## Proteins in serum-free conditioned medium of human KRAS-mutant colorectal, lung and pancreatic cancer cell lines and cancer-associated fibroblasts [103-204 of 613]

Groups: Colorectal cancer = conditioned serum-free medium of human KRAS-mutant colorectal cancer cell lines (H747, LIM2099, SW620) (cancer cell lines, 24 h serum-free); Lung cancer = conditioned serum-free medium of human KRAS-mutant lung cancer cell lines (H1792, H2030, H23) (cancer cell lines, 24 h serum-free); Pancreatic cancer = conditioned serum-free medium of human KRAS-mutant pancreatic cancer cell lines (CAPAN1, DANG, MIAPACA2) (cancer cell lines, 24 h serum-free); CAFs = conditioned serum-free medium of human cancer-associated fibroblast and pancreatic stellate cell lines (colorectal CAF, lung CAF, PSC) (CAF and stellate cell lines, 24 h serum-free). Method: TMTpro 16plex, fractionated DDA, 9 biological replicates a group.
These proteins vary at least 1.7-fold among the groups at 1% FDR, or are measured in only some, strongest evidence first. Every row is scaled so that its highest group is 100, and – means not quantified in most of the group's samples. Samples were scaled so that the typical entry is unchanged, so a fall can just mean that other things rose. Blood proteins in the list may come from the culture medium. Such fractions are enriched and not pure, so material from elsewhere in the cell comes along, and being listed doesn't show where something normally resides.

| gene name | name | Colorectal cancer | Lung cancer | Pancreatic cancer | CAFs |
| --- | --- | --- | --- | --- | --- |
| MTAP | S-methyl-5'-thioadenosine phosphorylase | 100 | 80 | 36 | 76 |
| GAS6 | Growth arrest-specific protein 6 | 100 | 27 | 25 | 95 |
| PIK3IP1 | Phosphoinositide-3-kinase-interacting protein 1 | 76 | 28 | 24 | 100 |
| FKBP10 | Peptidyl-prolyl cis-trans isomerase FKBP10 | 25 | 25 | 24 | 100 |
| OLFM1 | Noelin | 21 | 100 | 13 | 29 |
| CST6 | Cystatin-M | 100 | 22 | 19 | 33 |
| F10 | Coagulation factor X | 52 | 25 | 21 | 100 |
| P4HA1 | Prolyl 4-hydroxylase subunit alpha-1 | 46 | 43 | 40 | 100 |
| SCARB2 | Lysosome membrane protein 2 | 57 | 36 | 34 | 100 |
| ADAMTS1 | A disintegrin and metalloproteinase with thrombospondin motifs 1 | 25 | 43 | 23 | 100 |
| AEBP1 | Adipocyte enhancer-binding protein 1 | 31 | 33 | 26 | 100 |
| SCUBE3 | Signal peptide, CUB and EGF-like domain-containing protein 3 | 27 | 24 | 21 | 100 |
| ITGBL1 | Integrin beta-like protein 1 | 81 | 27 | 18 | 100 |
| FERMT2 | Fermitin family homolog 2 | 41 | 70 | 39 | 100 |
| CKAP4 | Cytoskeleton-associated protein 4 | 47 | 55 | 41 | 100 |
| LTBP2 | Latent-transforming growth factor beta-binding protein 2 | 28 | 34 | 20 | 100 |
| CD151 | CD151 antigen | 43 | 33 | 31 | 100 |
| APOE | Apolipoprotein E | 33 | 100 | 21 | 39 |
| LOXL1 | Lysyl oxidase homolog 1 | 40 | 32 | 26 | 100 |
| EDIL3 | EGF-like repeat and discoidin I-like domain-containing protein 3 | 34 | 100 | 25 | 57 |
| TGFBI | Transforming growth factor-beta-induced protein ig-h3 | 44 | 56 | 21 | 100 |
| ANTXR1 | Anthrax toxin receptor 1 | 38 | 80 | 38 | 100 |
| SFRP1 | Secreted frizzled-related protein 1 | 26 | 28 | 26 | 100 |
| HSPG2 | Basement membrane-specific heparan sulfate proteoglycan core protein | 65 | 29 | 39 | 100 |
| COL12A1 | Collagen alpha-1(XII) chain | 26 | 31 | 23 | 100 |
| SERPINB7 | Serpin B7 | 35 | 34 | 21 | 100 |
| ADIRF | Adipogenesis regulatory factor | 35 | 24 | 100 | 56 |
| COL5A3 | Collagen alpha-3(V) chain | 41 | 30 | 32 | 100 |
| ENSEMBL:ENSBTAP00000031360 | (Bos taurus) 55 kDa protein | 100 | 51 | 30 | 100 |
| SUMO2 | Small ubiquitin-related modifier 2 | 100 | 44 | 47 | 40 |
| CSRP2 | Cysteine and glycine-rich protein 2 | 57 | 47 | 30 | 100 |
| LAMC1 | Laminin subunit gamma-1 | 34 | 67 | 27 | 100 |
| LAMB1 | Laminin subunit beta-1 | 29 | 72 | 24 | 100 |
| RRBP1 | Ribosome-binding protein 1 | 55 | 45 | 46 | 100 |
| SH3BGRL | Adapter SH3BGRL | 100 | 37 | 43 | 73 |
| FLNC | Filamin-C | 25 | 28 | 23 | 100 |
| TGOLN2 | Trans-Golgi network integral membrane protein 2 | 100 | 45 | 22 | 62 |
| P3H1 | Prolyl 3-hydroxylase 1 | 43 | 51 | 32 | 100 |
| CPE | Carboxypeptidase E | 46 | 100 | 37 | 56 |
| EFEMP1 | EGF-containing fibulin-like extracellular matrix protein 1 | 42 | 88 | 35 | 100 |
| LGALS3BP | Galectin-3-binding protein | 100 | 53 | 25 | 35 |
| FDPS | Farnesyl pyrophosphate synthase | 54 | 100 | 66 | 50 |
| QSOX1 | Sulfhydryl oxidase 1 | 61 | 45 | 41 | 100 |
| NPTXR | Neuronal pentraxin receptor | 54 | 100 | 35 | 70 |
| CRIP1 | Cysteine-rich protein 1 | 35 | 100 | 13 | 26 |
| DDT | D-dopachrome decarboxylase | 53 | 83 | 100 | 56 |
| FLNA | Filamin-A | 54 | 39 | 37 | 100 |
| RBMX | RNA-binding motif protein, X chromosome | 100 | 61 | 71 | 42 |
| CCDC50 | Coiled-coil domain-containing protein 50 | 96 | 40 | 50 | 100 |
| COMP | Cartilage oligomeric matrix protein | 85 | 55 | 33 | 100 |
| C1orf198 | Uncharacterized protein C1orf198 | 57 | 38 | 40 | 100 |
| LDHB | L-lactate dehydrogenase B chain | 78 | 100 | 26 | 47 |
| EVA1B | Protein eva-1 homolog B | 45 | 52 | 43 | 100 |
| IMUP | Immortalization up-regulated protein | 100 | 90 | 94 | 22 |
| BPGM | Bisphosphoglycerate mutase | 52 | 71 | 35 | 100 |
| PLOD1 | Procollagen-lysine,2-oxoglutarate 5-dioxygenase 1 | 36 | 58 | 48 | 100 |
| RARRES2 | Retinoic acid receptor responder protein 2 | 48 | 28 | 26 | 100 |
| PALM2AKAP2 | PALM2-AKAP2 fusion protein | 73 | 50 | 36 | 100 |
| SET | Protein SET | 100 | 52 | 54 | 39 |
| RPS4Y1 | Small ribosomal subunit protein eS4, Y isoform 1 | 23 | 24 | 17 | 100 |
| BST1 | ADP-ribosyl cyclase/cyclic ADP-ribose hydrolase 2 | 64 | 28 | 26 | 100 |
| NCSTN | Nicastrin | 100 | 49 | 47 | 78 |
| ERAP1 | Endoplasmic reticulum aminopeptidase 1 | 47 | 100 | 34 | 53 |
| SGSH | N-sulphoglucosamine sulphohydrolase | 49 | 40 | 43 | 100 |
| TMSB10 | Thymosin beta-10 | 89 | 90 | 28 | 100 |
| HMGB2 | High mobility group protein B2 | 100 | 57 | 75 | 39 |
| EPB41L2 | Band 4.1-like protein 2 | 79 | 39 | 59 | 100 |
| RTN4 | Reticulon-4 | 62 | 54 | 66 | 100 |
| MMP2 | 72 kDa type IV collagenase | 27 | 28 | 25 | 100 |
| MRC2 | C-type mannose receptor 2 | 43 | 72 | 40 | 100 |
| THSD4 | Thrombospondin type-1 domain-containing protein 4 | 66 | 84 | 42 | 100 |
| PTPRJ | Receptor-type tyrosine-protein phosphatase eta | 100 | 60 | 36 | 54 |
| OPTN | Optineurin | 81 | 53 | 42 | 100 |
| NAXE | NAD(P)H-hydrate epimerase | 61 | 100 | 49 | 44 |
| VIM | Vimentin | 30 | 63 | 26 | 100 |
| LAD1 | Ladinin-1 | 100 | 22 | 98 | 37 |
| HMGN2 | Non-histone chromosomal protein HMG-17 | 100 | 36 | 28 | 31 |
| LBH | Protein LBH | 44 | 40 | 51 | 100 |
| CBX3 | Chromobox protein homolog 3 | 100 | 64 | 71 | 39 |
| KYNU | Kynureninase | 31 | 100 | 27 | 33 |
| CNN3 | Calponin-3 | 66 | 48 | 27 | 100 |
| EZR | Ezrin | 100 | 49 | 66 | 41 |
| GAPDH | Glyceraldehyde-3-phosphate dehydrogenase | 41 | 100 | 57 | 43 |
| HSP90B1 | Endoplasmin | 65 | 56 | 57 | 100 |
| EPS8L2 | Epidermal growth factor receptor kinase substrate 8-like protein 2 | 100 | 34 | 59 | 54 |
| CCN2 | CCN family member 2 | 49 | 100 | 36 | 72 |
| STC1 | Stanniocalcin-1 | 39 | 100 | 31 | 84 |
| TNFRSF11B | Tumor necrosis factor receptor superfamily member 11B | 41 | 35 | 28 | 100 |
| CNDP2 | Cytosolic non-specific dipeptidase | 53 | 100 | 79 | 53 |
| ENO2 | Gamma-enolase | 100 | 50 | 34 | 55 |
| NPW | Neuropeptide W | 100 | 23 | 15 | 41 |
| LAMP1 | Lysosome-associated membrane glycoprotein 1 | 75 | 41 | 45 | 100 |
| BUD31 | Protein BUD31 homolog | 56 | 60 | 100 | 44 |
| FSTL3 | Follistatin-related protein 3 | 60 | 100 | 31 | 68 |
| ICAM1 | Intercellular adhesion molecule 1 | 44 | 100 | 29 | 46 |
| SERPINE2 | Glia-derived nexin | 30 | 63 | 31 | 100 |
| NID1 | Nidogen-1 | 32 | 25 | 22 | 100 |
| PRNP | Major prion protein | 68 | 30 | 50 | 100 |
| C9orf40 | Uncharacterized protein C9orf40 | 61 | 42 | 41 | 100 |
| PAPPA | Pappalysin-1 | 41 | 48 | 34 | 100 |
| MMP19 | Matrix metalloproteinase-19 | 39 | 32 | 33 | 100 |
| CBS | Cystathionine beta-synthase-like protein | 44 | 64 | 100 | 93 |